Polar metabolites in hearts of young and aged male mice after LPS endotoxemia with or without TB-peptide (HILIC positive mode)

Young adult (10-week) and aged (24-month) male C57BL/6J mice received intraperitoneal bacterial lipopolysaccharide (LPS) to model septic endotoxemia, or a PBS sham. Some were also given TB-peptide 30 minutes after LPS. TB-peptide is a cell-permeable peptide that activates Beclin-1 and so stimulates autophagy. Hearts were collected 18 hours after challenge and analysed with a targeted panel of polar metabolites. Aged mice received 1 mg/kg LPS and young mice 3 mg/kg, chosen to produce comparable cardiac dysfunction, so the age groups differ in LPS dose as well as in age.

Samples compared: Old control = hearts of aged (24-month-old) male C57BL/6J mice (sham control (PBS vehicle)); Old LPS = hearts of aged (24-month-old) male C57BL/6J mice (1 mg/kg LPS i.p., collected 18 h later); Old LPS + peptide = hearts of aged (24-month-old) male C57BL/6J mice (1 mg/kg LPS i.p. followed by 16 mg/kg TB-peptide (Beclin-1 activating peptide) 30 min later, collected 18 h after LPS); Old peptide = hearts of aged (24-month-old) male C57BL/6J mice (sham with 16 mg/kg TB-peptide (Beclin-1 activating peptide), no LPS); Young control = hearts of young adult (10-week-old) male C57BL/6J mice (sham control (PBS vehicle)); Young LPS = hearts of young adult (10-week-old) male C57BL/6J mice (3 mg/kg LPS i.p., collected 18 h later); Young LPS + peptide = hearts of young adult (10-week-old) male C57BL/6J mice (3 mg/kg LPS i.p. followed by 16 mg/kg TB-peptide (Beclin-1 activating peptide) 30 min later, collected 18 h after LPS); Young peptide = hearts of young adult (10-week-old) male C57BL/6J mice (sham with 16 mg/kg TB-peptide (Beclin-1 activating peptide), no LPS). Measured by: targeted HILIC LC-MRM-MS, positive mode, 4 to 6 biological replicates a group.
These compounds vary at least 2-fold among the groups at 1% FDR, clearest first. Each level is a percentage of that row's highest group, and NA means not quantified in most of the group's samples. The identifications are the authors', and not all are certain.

Compound	Old control	Old LPS	Old LPS + peptide	Old peptide	Young control	Young LPS	Young LPS + peptide	Young peptide
7-Methylguanine	12	61	100	9	8	41	8	9
1-Methylhistidine or 3-Methylhistidine	65	60	100	87	22	35	34	20
Adenosine	18	6	9	11	100	8	12	55
Glutarylcarnitine	35	33	100	21	13	44	23	18
Cytidine	30	79	81	31	38	100	66	41
Succinylcarnitine	40	56	74	34	24	100	36	29
Carnosine	35	45	58	28	45	100	70	58
1-Methyladenosine	36	67	100	35	28	83	28	27
Glycerophosphocholine	95	61	84	56	98	27	85	100
Methionine	68	37	59	63	77	29	43	100
Homocitrulline	43	59	100	62	20	30	36	27
Deoxycytidine	42	68	96	35	37	100	66	40
CAR 2:0	100	47	66	53	75	24	22	97
Dimethylglycine	43	83	100	44	27	65	33	29
Isovalerylcarnitine	16	27	17	29	100	16	36	61
Serine	100	45	70	89	79	38	62	94
Asparagine	100	42	77	84	84	48	92	95
Pipecolic acid	24	49	100	33	72	72	67	94
1-Methylnicotinamide	65	65	100	39	40	66	23	39
Trigonelline	60	63	100	68	91	62	26	98
2-Aminoisobutyric acid	75	70	69	100	48	33	38	35
Creatinine	58	68	100	50	30	42	31	39
N6-Acetyllysine	66	62	100	80	41	34	50	45
UMP	43	71	100	29	37	61	47	41
beta-Alanine	41	50	83	34	66	100	55	57
Guanosine	100	40	49	89	76	49	40	69
Dimethylarginine	49	38	100	49	36	49	53	40
Aspartic acid	82	46	51	66	99	69	83	100
Methionine sulfoxide	82	64	78	88	99	40	49	100

7-Methylguanine, 1-methyladenosine and creatinine are highest in aged hearts given LPS plus TB-peptide. These compounds are normally cleared by the kidney, so their rise may reflect impaired renal clearance during endotoxemia and the blood held in heart tissue. Succinylcarnitine rises after LPS, and glutarylcarnitine rises in young LPS hearts and in aged hearts given LPS plus peptide, while acetylcarnitine (CAR 2:0) falls in the young LPS groups, which fits a disturbed mitochondrial fuel metabolism.